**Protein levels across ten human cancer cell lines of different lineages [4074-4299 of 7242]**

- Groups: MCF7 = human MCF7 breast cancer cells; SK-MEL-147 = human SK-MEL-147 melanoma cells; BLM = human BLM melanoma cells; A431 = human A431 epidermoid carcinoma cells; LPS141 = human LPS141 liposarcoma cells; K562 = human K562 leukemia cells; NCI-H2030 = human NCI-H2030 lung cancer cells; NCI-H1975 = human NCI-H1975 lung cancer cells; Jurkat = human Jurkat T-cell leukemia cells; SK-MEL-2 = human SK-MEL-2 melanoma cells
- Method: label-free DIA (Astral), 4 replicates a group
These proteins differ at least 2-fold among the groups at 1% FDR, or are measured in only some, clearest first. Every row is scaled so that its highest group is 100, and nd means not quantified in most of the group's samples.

gene name	protein id	protein name	MCF7	SK-MEL-147	BLM	A431	LPS141	K562	NCI-H2030	NCI-H1975	Jurkat	SK-MEL-2
MAK16	Q9BXY0	Protein MAK16 homolog	33	87	63	46	59	100	55	49	87	88
NSD2	O96028	Histone-lysine N-methyltransferase NSD2	47	100	65	34	45	35	23	34	52	46
TRAF2	Q12933	TNF receptor-associated factor 2	97	64	82	56	66	100	45	64	53	62
LACTB2	Q53H82	Endoribonuclease LACTB2	64	48	62	68	87	100	82	77	37	84
CASP1	P29466	Caspase-1	nd	nd	19	100	nd	nd	nd	nd	nd	65
EIF3F	O00303	Eukaryotic translation initiation factor 3 subunit F	46	86	96	85	65	57	67	100	77	70
MAP2K6	P52564	Dual specificity mitogen-activated protein kinase kinase 6	32	55	13	nd	nd	nd	26	nd	100	86
ANKRD10	Q9NXR5	Ankyrin repeat domain-containing protein 10	nd	41	nd	nd	100	nd	12	17	30	nd
COMMD10	Q9Y6G5	COMM domain-containing protein 10	100	58	72	74	77	31	51	51	40	71
STRN	O43815	Striatin	69	59	71	90	96	100	76	48	50	70
EEFSEC	P57772	Selenocysteine-specific elongation factor	69	48	66	100	75	40	56	78	68	67
EXOSC4	Q9NPD3	Exosome complex component RRP41	45	93	77	66	63	100	58	62	66	59
SH3PXD2A	Q5TCZ1	SH3 and PX domain-containing protein 2A	nd	100	48	42	76	20	nd	nd	46	90
ESCO2	Q56NI9	N-acetyltransferase ESCO2	34	40	29	100	55	64	42	22	64	38
NEPRO	Q6NW34	Nucleolus and neural progenitor protein	52	73	100	87	77	51	40	60	73	78
STOML2	Q9UJZ1	Stomatin-like protein 2, mitochondrial	100	52	70	67	40	98	73	61	99	86
WASHC4	Q2M389	WASH complex subunit 4	100	73	86	66	69	44	49	60	61	87
DNA2	P51530	DNA replication ATP-dependent helicase/nuclease DNA2	26	54	36	67	34	43	100	26	32	30
DYSF	O75923	Dysferlin	nd	17	nd	nd	53	nd	nd	100	nd	17
OSTM1	Q86WC4	Osteopetrosis-associated transmembrane protein 1	22	19	32	26	58	40	57	33	33	100
IQSEC1	Q6DN90	IQ motif and SEC7 domain-containing protein 1	63	59	66	35	49	77	32	100	17	51
SLC31A1	O15431	High affinity copper uptake protein 1	48	38	39	41	70	37	23	47	23	100
RBBP9	O75884	Serine hydrolase RBBP9	50	100	30	34	33	nd	32	73	34	37
DNAJC16	Q9Y2G8	DnaJ homolog subfamily C member 16	41	60	100	73	97	42	67	68	61	61
COMMD4	Q9H0A8	COMM domain-containing protein 4	65	90	84	94	92	33	100	73	90	62
UBE2J1	Q9Y385	Ubiquitin-conjugating enzyme E2 J1	68	62	67	78	39	38	74	53	63	100
FAM168A	Q92567	Protein FAM168A	21	100	39	40	43	nd	45	59	49	29
DHX8	Q14562	ATP-dependent RNA helicase DHX8	64	57	52	85	84	48	63	56	100	51
ZCCHC4	Q9H5U6	rRNA N(6)-adenosine-methyltransferase ZCCHC4	25	59	86	37	75	68	57	37	100	62
AKAP8L	Q9ULX6	A-kinase anchor protein 8-like	42	30	57	42	62	100	44	57	50	50
RAB14	P61106	Ras-related protein Rab-14	100	73	99	51	76	56	43	79	70	75
CYP27A1	Q02318	Sterol 26-hydroxylase, mitochondrial	nd	nd	12	nd	28	nd	nd	nd	nd	100
HSPB8	Q9UJY1	Heat shock protein beta-8	41	77	32	19	32	nd	nd	100	nd	nd
CAPRIN1	Q14444	Caprin-1	48	92	100	84	72	51	53	68	69	68
PTPN1	P18031	Tyrosine-protein phosphatase non-receptor type 1	100	60	65	49	54	54	46	53	42	69
CENPH	Q9H3R5	Centromere protein H	33	58	55	100	55	98	94	43	64	58
ARMC8	Q8IUR7	Armadillo repeat-containing protein 8	52	55	70	86	100	75	42	78	75	90
CYBA	P13498	Cytochrome b-245 light chain	100	20	92	29	nd	29	nd	40	36	nd
TARBP1	Q13395	tRNA (guanosine(18)-2'-O)-methyltransferase TARBP1	60	38	50	91	100	56	34	67	84	71
PIKFYVE	Q9Y2I7	1-phosphatidylinositol 3-phosphate 5-kinase	27	63	66	47	73	66	53	47	100	98
AKT1S1	Q96B36	Proline-rich AKT1 substrate 1	67	93	100	67	64	50	81	71	25	49
CHD6	Q8TD26	Chromodomain-helicase-DNA-binding protein 6	100	43	33	24	33	24	30	23	35	39
KATNAL1	Q9BW62	Katanin p60 ATPase-containing subunit A-like 1	22	83	93	34	100	35	76	61	39	93
MAGEC1	O60732	Melanoma-associated antigen C1	nd	nd	nd	nd	nd	22	nd	nd	nd	100
CACTIN	Q8WUQ7	Splicing factor Cactin	39	62	50	56	75	54	63	80	100	37
NUP188	Q5SRE5	Nucleoporin NUP188	49	86	100	46	62	53	68	85	66	68
NTAN1	Q96AB6	Protein N-terminal asparagine amidohydrolase	56	69	41	30	53	14	45	39	47	100
PASK	Q96RG2	PAS domain-containing serine/threonine-protein kinase	38	51	81	39	61	35	36	57	100	31
SP110	Q9HB58	Sp110 nuclear body protein	23	52	64	32	41	nd	35	46	100	92
USP25	Q9UHP3	Ubiquitin carboxyl-terminal hydrolase 25	46	54	44	73	91	100	46	51	34	46
DCTN3	O75935	Dynactin subunit 3	100	80	65	57	83	47	87	72	53	55
CMTR2	Q8IYT2	Cap-specific mRNA (nucleoside-2'-O-)-methyltransferase 2	47	59	63	93	54	26	100	56	67	48
HACD2	Q6Y1H2	Very-long-chain (3R)-3-hydroxyacyl-CoA dehydratase 2	100	51	44	92	45	nd	47	53	29	42
HSP90AB4P	Q58FF6	Putative heat shock protein HSP 90-beta 4	49	32	26	58	48	43	44	29	100	35
RUSF1	Q96GQ5	RUS family member 1	72	45	34	60	52	59	59	46	100	84
WDR45	Q9Y484	WD repeat domain phosphoinositide-interacting protein 4	52	87	80	73	42	100	74	87	37	96
SNX11	Q9Y5W9	Sorting nexin-11	89	50	54	55	65	100	42	32	59	89
TOP1	P11387	DNA topoisomerase 1	88	72	85	67	48	100	99	54	77	58
KIF5C	O60282	Kinesin heavy chain isoform 5C	29	100	24	nd	28	nd	nd	nd	nd	nd
CMSS1	Q9BQ75	Protein CMSS1	17	53	100	46	43	34	24	48	48	35
GATB	O75879	Glutamyl-tRNA(Gln) amidotransferase subunit B, mitochondrial	59	41	64	66	53	85	50	61	100	86
CLK1	P49759	Dual specificity protein kinase CLK1	71	53	100	41	57	29	30	33	44	52
TMEM231	Q9H6L2	Transmembrane protein 231	22	22	41	46	17	nd	58	100	28	62
TRAM1	Q15629	Translocating chain-associated membrane protein 1	35	14	31	100	47	67	51	52	25	50
EEIG1	Q5T9C2	Early estrogen-induced gene 1 protein	100	nd	nd	nd	nd	nd	nd	5	nd	nd
UBE2G1	P62253	Ubiquitin-conjugating enzyme E2 G1	51	45	100	50	37	64	66	94	67	27
GEMIN2	O14893	Gem-associated protein 2	70	46	50	36	52	68	100	64	47	41
HPDL	Q96IR7	4-hydroxyphenylpyruvate dioxygenase-like protein	100	38	89	58	23	nd	81	40	nd	49
EHMT2	Q96KQ7	Histone-lysine N-methyltransferase EHMT2	90	100	54	44	66	81	57	61	44	52
TBK1	Q9UHD2	Serine/threonine-protein kinase TBK1	100	37	61	65	53	78	88	63	52	63
ZNF511	Q8NB15	Zinc finger protein 511	83	72	34	57	44	46	100	47	62	63
PIGQ	Q9BRB3	Phosphatidylinositol N-acetylglucosaminyltransferase subunit Q	95	33	nd	27	46	37	42	39	26	100
TMEM201	Q5SNT2	Transmembrane protein 201	40	52	100	43	57	45	24	36	35	92
SMC2	O95347	Structural maintenance of chromosomes protein 2	34	62	100	53	64	35	59	80	79	56
ABR	Q12979	Active breakpoint cluster region-related protein	100	87	71	28	40	nd	64	37	46	nd
BYSL	Q13895	Bystin	41	73	68	100	65	83	58	54	86	80
LYPLAL1	Q5VWZ2	Lysophospholipase-like protein 1	45	43	37	37	51	100	45	50	83	80
DIS3L	Q8TF46	DIS3-like exonuclease 1	46	94	44	70	33	99	34	33	100	37
PFKFB3	Q16875	6-phosphofructo-2-kinase/fructose-2,6-bisphosphatase 3	48	100	44	65	40	38	100	62	47	79
SLC52A2	Q9HAB3	Solute carrier family 52, riboflavin transporter, member 2	100	77	80	76	92	46	53	39	22	88
MET	P08581	Hepatocyte growth factor receptor	nd	40	69	100	30	nd	56	90	nd	58
TUBB4B	P68371	Tubulin beta-4B chain	72	95	100	54	75	66	68	94	39	63
ADCK1	Q86TW2	AarF domain-containing protein kinase 1	100	nd	21	43	nd	24	53	83	40	85
HMGN3	Q15651	High mobility group nucleosome-binding domain-containing protein 3	60	32	44	100	41	27	57	56	23	60
MORF4L1	Q9UBU8	Mortality factor 4-like protein 1	79	59	67	51	100	31	33	28	73	56
DOCK8	Q8NF50	Dedicator of cytokinesis protein 8	20	nd	nd	nd	nd	100	nd	nd	nd	nd
FAT1	Q14517	Protocadherin Fat 1	nd	34	37	nd	100	nd	45	26	47	29
ARHGAP17	Q68EM7	Rho GTPase-activating protein 17	45	70	67	47	77	41	100	76	53	92
IP6K1	Q92551	Inositol hexakisphosphate kinase 1	41	60	100	38	62	58	39	72	57	72
PXK	Q7Z7A4	PX domain-containing protein kinase-like protein	nd	38	41	27	38	44	60	78	68	100
FAM169A	Q9Y6X4	Soluble lamin-associated protein of 75 kDa	24	20	nd	76	50	nd	100	nd	64	nd
CFAP410	O43822	Cilia- and flagella-associated protein 410	20	8	11	19	21	37	100	24	41	21
FEN1	P39748	Flap endonuclease 1	39	100	51	40	57	62	33	43	54	57
LPIN2	Q92539	Phosphatidate phosphatase LPIN2	100	nd	61	54	63	52	25	57	nd	16
PI4KA	P42356	Phosphatidylinositol 4-kinase alpha	82	57	48	93	84	100	98	50	50	47
PTPN18	Q99952	Tyrosine-protein phosphatase non-receptor type 18	48	nd	16	48	nd	100	33	nd	28	14
CUL4A	Q13619	Cullin-4A	59	77	78	90	99	59	63	35	100	41
DAB2IP	Q5VWQ8	Disabled homolog 2-interacting protein	34	38	22	43	38	nd	21	100	21	55
BLOC1S3	Q6QNY0	Biogenesis of lysosome-related organelles complex 1 subunit 3	65	37	24	49	28	100	36	38	33	27
OGFR	Q9NZT2	Opioid growth factor receptor	100	46	64	59	43	47	73	53	52	75
NPLOC4	Q8TAT6	Nuclear protein localization protein 4 homolog	89	44	50	86	91	64	100	59	63	68
ITSN2	Q9NZM3	Intersectin-2	79	61	66	69	66	40	100	39	53	76
GNL2	Q13823	Nucleolar GTP-binding protein 2	61	79	100	54	84	59	56	49	55	86
ARVCF	O00192	Splicing regulator ARVCF	94	41	35	100	29	36	nd	nd	17	nd
NEU3	Q9UQ49	Sialidase-3	nd	26	37	37	nd	100	22	40	53	26
CHMP7	Q8WUX9	Charged multivesicular body protein 7	53	88	61	40	58	41	79	76	92	100
CNN1	P51911	Calponin-1	nd	100	nd	nd	nd	18	nd	38	nd	nd
GRB7	Q14451	Growth factor receptor-bound protein 7	18	nd	nd	100	nd	15	56	nd	nd	nd
KDM1A	O60341	Lysine-specific histone demethylase 1A	100	47	45	47	58	82	75	57	87	43
FBXO9	Q9UK97	F-box only protein 9	49	38	28	73	77	42	64	100	53	52
ZYG11B	Q9C0D3	Protein zyg-11 homolog B	70	67	74	54	100	64	50	85	33	82
STRN3	Q13033	Striatin-3	96	54	56	44	87	50	100	78	73	81
CHCHD4	Q8N4Q1	Mitochondrial intermembrane space import and assembly protein 40	39	24	49	18	35	90	46	54	100	64
TBX3	O15119	T-box transcription factor TBX3	nd	100	24	nd	38	nd	nd	nd	nd	16
PMS1	P54277	PMS1 protein homolog 1	34	88	100	31	44	45	91	53	70	44
RAB15	P59190	Ras-related protein Rab-15	100	12	nd	nd	26	nd	23	nd	37	23
TMEM41B	Q5BJD5	Transmembrane protein 41B	41	74	66	100	39	67	54	38	25	31
STAMBPL1	Q96FJ0	AMSH-like protease	nd	56	64	26	41	nd	33	60	100	69
NDE1	Q9NXR1	Nuclear distribution protein nudE homolog 1	53	42	60	67	80	52	84	62	66	100
SLC25A44	Q96H78	Solute carrier family 25 member 44	51	60	99	32	43	45	82	94	29	100
SNIP1	Q8TAD8	Smad nuclear-interacting protein 1	57	76	76	70	100	57	51	43	71	57
SLC25A35	Q3KQZ1	Solute carrier family 25 member 35	nd	nd	20	nd	18	nd	100	32	nd	nd
TASOR	Q9UK61	Protein TASOR	56	62	55	56	43	60	76	100	66	48
CCP110	O43303	Centriolar coiled-coil protein of 110 kDa	41	37	45	56	32	56	59	25	100	32
PI4K2A	Q9BTU6	Phosphatidylinositol 4-kinase type 2-alpha	43	53	63	81	51	38	53	73	49	100
ZNF672	Q499Z4	Zinc finger protein 672	41	45	27	19	21	100	nd	28	29	27
CUL1	Q13616	Cullin-1	73	62	79	73	46	100	97	76	43	100
TOMM70	O94826	Mitochondrial import receptor subunit TOM70	49	65	86	74	53	73	49	79	46	100
PACSIN1	Q9BY11	Protein kinase C and casein kinase substrate in neurons protein 1	100	nd	nd	nd	nd	16	nd	nd	18	nd
PSMC3IP	Q9P2W1	Homologous-pairing protein 2 homolog	35	99	21	52	47	95	81	39	100	62
NR2F6	P10588	Nuclear receptor subfamily 2 group F member 6	67	48	45	100	37	50	92	57	nd	22
BAG6	P46379	Large proline-rich protein BAG6	100	54	46	49	53	53	60	58	45	63
FBXW9	Q5XUX1	F-box/WD repeat-containing protein 9	25	35	nd	59	26	30	nd	100	22	35
NOS1AP	O75052	Carboxyl-terminal PDZ ligand of neuronal nitric oxide synthase protein	100	23	27	56	26	nd	27	51	nd	49
RILPL2	Q969X0	RILP-like protein 2	nd	21	15	100	19	32	32	27	37	nd
MTFR1L	Q9H019	Mitochondrial fission regulator 1-like	43	56	45	16	65	100	42	51	35	59
INTS3	Q68E01	Integrator complex subunit 3	85	72	85	68	61	45	68	93	64	100
COMMD1	Q8N668	COMM domain-containing protein 1	55	61	66	58	88	36	100	63	75	43
RNF170	Q96K19	E3 ubiquitin-protein ligase RNF170	25	55	28	57	60	63	60	25	66	100
CANT1	Q8WVQ1	Soluble calcium-activated nucleotidase 1	100	31	44	77	59	49	55	35	26	31
CHD1L	Q86WJ1	Chromodomain-helicase-DNA-binding protein 1-like	47	95	99	68	67	68	100	94	81	77
TFAP2C	Q92754	Transcription factor AP-2 gamma	100	22	37	15	nd	nd	40	12	nd	23
NUP107	P57740	Nuclear pore complex protein Nup107	38	50	59	66	100	57	47	62	59	55
PPP1R8	Q12972	Nuclear inhibitor of protein phosphatase 1	53	45	64	65	65	100	51	56	73	59
CCNB1	P14635	G2/mitotic-specific cyclin-B1	47	51	96	78	54	96	100	77	70	59
EPN3	Q9H201	Epsin-3	96	22	45	56	69	14	100	nd	nd	nd
AP3M1	Q9Y2T2	AP-3 complex subunit mu-1	87	87	68	74	84	58	100	65	37	35
SRF	P11831	Serum response factor	45	35	nd	74	nd	40	67	53	100	20
TMEM209	Q96SK2	Transmembrane protein 209	39	43	46	48	38	100	56	54	54	55
TBC1D20	Q96BZ9	TBC1 domain family member 20	64	66	37	36	66	100	33	74	60	72
DOLPP1	Q86YN1	Dolichyldiphosphatase 1	100	37	28	nd	53	38	28	52	49	35
TBL1XR1	Q9BZK7	F-box-like/WD repeat-containing protein TBL1XR1	51	59	98	100	81	78	48	84	89	89
NDUFB11	Q9NX14	NADH dehydrogenase [ubiquinone] 1 beta subcomplex subunit 11, mitochondrial	100	49	59	68	37	91	60	77	31	76
CHPF2	Q9P2E5	Chondroitin sulfate glucuronyltransferase	49	73	68	32	65	44	46	100	27	70
TOX	O94900	Thymocyte selection-associated high mobility group box protein TOX	nd	nd	nd	nd	11	nd	nd	nd	100	nd
AGPAT4	Q9NRZ5	1-acyl-sn-glycerol-3-phosphate acyltransferase delta	nd	22	48	nd	68	38	nd	100	29	nd
MBD4	O95243	Methyl-CpG-binding domain protein 4	100	42	53	81	55	57	34	52	65	66
EXOC4	Q96A65	Exocyst complex component 4	100	68	61	100	49	75	78	84	65	68
EML3	Q32P44	Echinoderm microtubule-associated protein-like 3	98	80	48	71	61	100	68	58	40	52
SLC38A7	Q9NVC3	Sodium-coupled neutral amino acid transporter 7	47	87	76	40	80	18	100	81	82	81
HHEX	Q03014	Hematopoietically-expressed homeobox protein HHEX	nd	nd	nd	nd	3	100	nd	nd	nd	nd
DPAGT1	Q9H3H5	UDP-N-acetylglucosamine--dolichyl-phosphate N-acetylglucosaminephosphotransferase	100	57	72	53	91	94	85	77	23	84
HDAC7	Q8WUI4	Histone deacetylase 7	38	80	59	87	97	100	39	59	49	31
ASAP2	O43150	Arf-GAP with SH3 domain, ANK repeat and PH domain-containing protein 2	100	32	28	38	47	nd	43	32	nd	58
RFESD	Q8TAC1	Rieske domain-containing protein	nd	nd	nd	nd	nd	100	nd	nd	15	nd
ZNF697	Q5TEC3	Zinc finger protein 697	nd	31	nd	nd	24	11	nd	nd	nd	100
CRYL1	Q9Y2S2	Lambda-crystallin homolog	100	nd	34	37	31	nd	56	35	64	66
CYCS	P99999	Cytochrome c	37	46	72	51	49	100	86	62	24	59
ARFRP1	Q13795	ADP-ribosylation factor-related protein 1	100	100	74	33	66	38	66	45	41	45
TPM3	P06753	Tropomyosin alpha-3 chain	51	75	90	56	54	62	100	68	42	53
FADS1	O60427	Acyl-CoA (8-3)-desaturase	40	100	71	29	53	42	78	42	47	34
ARHGEF18	Q6ZSZ5	Rho guanine nucleotide exchange factor 18	36	84	59	100	91	36	46	94	92	59
TMEM131	Q92545	Transmembrane protein 131	57	59	58	60	78	25	70	60	24	100
CBX1	P83916	Chromobox protein homolog 1	100	43	35	50	51	31	44	42	37	40
GAS7	O60861	Growth arrest-specific protein 7	nd	21	nd	nd	nd	nd	nd	nd	67	100
MSMO1	Q15800	Methylsterol monooxygenase 1	68	85	71	85	26	14	28	51	100	77
RAVER1	Q8IY67	Ribonucleoprotein PTB-binding 1	47	51	39	57	41	84	46	100	60	53
RABGEF1	Q9UJ41	Rab5 GDP/GTP exchange factor	100	53	79	56	55	41	48	93	63	65
KLHDC4	Q8TBB5	Kelch domain-containing protein 4	69	38	59	40	37	50	71	41	100	47
HELZ	P42694	Probable helicase with zinc finger domain	100	50	45	73	70	62	41	39	68	59
MEPCE	Q7L2J0	7SK snRNA methylphosphate capping enzyme	85	52	75	48	38	100	47	83	68	52
PAXBP1	Q9Y5B6	PAX3- and PAX7-binding protein 1	66	70	52	44	72	100	61	60	93	57
ARHGEF12	Q9NZN5	Rho guanine nucleotide exchange factor 12	40	45	48	43	53	53	58	100	29	42
JAK1	P23458	Tyrosine-protein kinase JAK1	62	60	56	65	83	27	76	100	44	42
KIF13A	Q9H1H9	Kinesin-like protein KIF13A	52	100	61	26	38	55	51	86	nd	47
ELOB	Q15370	Elongin-B	100	56	47	64	60	57	86	61	42	50
SEPTIN5	Q99719	Septin-5	60	21	nd	nd	22	100	nd	nd	32	nd
NUDCD1	Q96RS6	NudC domain-containing protein 1	95	83	68	83	100	62	68	45	66	83
GRAMD1B	Q3KR37	Protein Aster-B	nd	nd	16	nd	22	nd	100	nd	nd	nd
SFXN4	Q6P4A7	Sideroflexin-4	75	53	45	60	20	83	64	54	100	64
PLPP6	Q8IY26	Polyisoprenoid diphosphate/phosphate phosphohydrolase PLPP6	100	25	54	31	18	45	32	22	19	58
KIF11	P52732	Kinesin-like protein KIF11	48	54	68	71	52	78	84	70	100	44
TMEM181	Q9P2C4	Transmembrane protein 181	43	64	100	70	96	34	75	51	nd	59
EEF1A1P5/EEF1A1	Q5VTE0	Putative elongation factor 1-alpha-like 3	54	59	97	100	77	25	79	92	62	70
RMDN3	Q96TC7	Regulator of microtubule dynamics protein 3	100	60	48	50	89	88	55	47	54	76
YRDC	Q86U90	Threonylcarbamoyl-AMP synthase	40	76	73	45	67	100	63	43	89	92
NDUFAF6	Q330K2	NADH dehydrogenase (ubiquinone) complex I, assembly factor 6	100	30	43	57	62	89	38	57	95	59
GNA12	Q03113	Guanine nucleotide-binding protein subunit alpha-12	54	57	87	68	91	13	46	100	nd	39
TFCP2	Q12800	Alpha-globin transcription factor CP2	nd	53	36	43	68	100	51	46	15	nd
FYCO1	Q9BQS8	FYVE and coiled-coil domain-containing protein 1	64	100	97	75	69	37	89	46	40	94
GTF3C5	Q9Y5Q8	General transcription factor 3C polypeptide 5	100	70	52	66	75	97	44	68	69	73
CAPZA2	P47755	F-actin-capping protein subunit alpha-2	95	65	83	27	38	47	69	100	73	90
SLC35B2	Q8TB61	Adenosine 3'-phospho 5'-phosphosulfate transporter 1	86	21	15	100	18	22	25	20	21	42
LRRC47	Q8N1G4	Leucine-rich repeat-containing protein 47	74	65	80	48	55	100	55	66	91	100
RAD17	O75943	Cell cycle checkpoint protein RAD17	51	66	36	36	60	59	58	33	100	49
FGFR1OP2	Q9NVK5	FGFR1 oncogene partner 2	76	60	43	35	59	38	32	38	100	28
RNF214	Q8ND24	RING finger protein 214	60	76	100	47	64	98	74	85	91	77
CSE1L	P55060	Exportin-2	67	61	100	45	51	40	65	75	38	54
APC	P25054	Adenomatous polyposis coli protein	45	69	100	64	66	34	61	56	45	45
GMNN	O75496	Geminin	36	64	73	47	56	100	96	37	69	74
TTC19	Q6DKK2	Tetratricopeptide repeat protein 19, mitochondrial	80	35	44	39	41	62	29	42	77	100
CISD2	Q8N5K1	CDGSH iron-sulfur domain-containing protein 2	69	53	63	42	65	100	37	39	34	64
UPF2	Q9HAU5	Regulator of nonsense transcripts 2	85	84	100	84	68	88	70	48	60	55
RAB3IL1	Q8TBN0	Guanine nucleotide exchange factor for Rab-3A	nd	nd	nd	nd	41	100	14	26	30	29
CWF19L1	Q69YN2	CWF19-like protein 1	72	67	31	85	63	58	73	64	100	66
ABCC2	Q92887	ATP-binding cassette sub-family C member 2	nd	nd	nd	nd	nd	nd	100	nd	nd	16
AZI2	Q9H6S1	5-azacytidine-induced protein 2	32	47	100	38	89	58	80	65	74	58
BRMS1L	Q5PSV4	Breast cancer metastasis-suppressor 1-like protein	100	65	61	30	80	nd	53	85	42	95
CLCNKB	P51801	Chloride channel protein ClC-Kb	21	nd	nd	43	21	33	41	18	100	nd
RHOT2	Q8IXI1	Mitochondrial Rho GTPase 2	76	46	37	40	33	100	35	33	48	62
ACVR1	Q04771	Activin receptor type-1	31	77	100	36	86	59	35	27	38	84
WLS	Q5T9L3	Protein wntless homolog	nd	100	85	70	89	nd	nd	72	nd	36
STEEP1	Q9H5V9	STING ER exit protein	46	42	47	80	72	65	59	100	74	57
MTHFSD	Q2M296	Methenyltetrahydrofolate synthase domain-containing protein	64	31	85	61	48	52	60	100	90	38
NFXL1	Q6ZNB6	NF-X1-type zinc finger protein NFXL1	39	95	63	61	51	95	42	49	85	100
PIK3C2B	O00750	Phosphatidylinositol 4-phosphate 3-kinase C2 domain-containing subunit beta	100	30	nd	29	nd	nd	27	24	37	13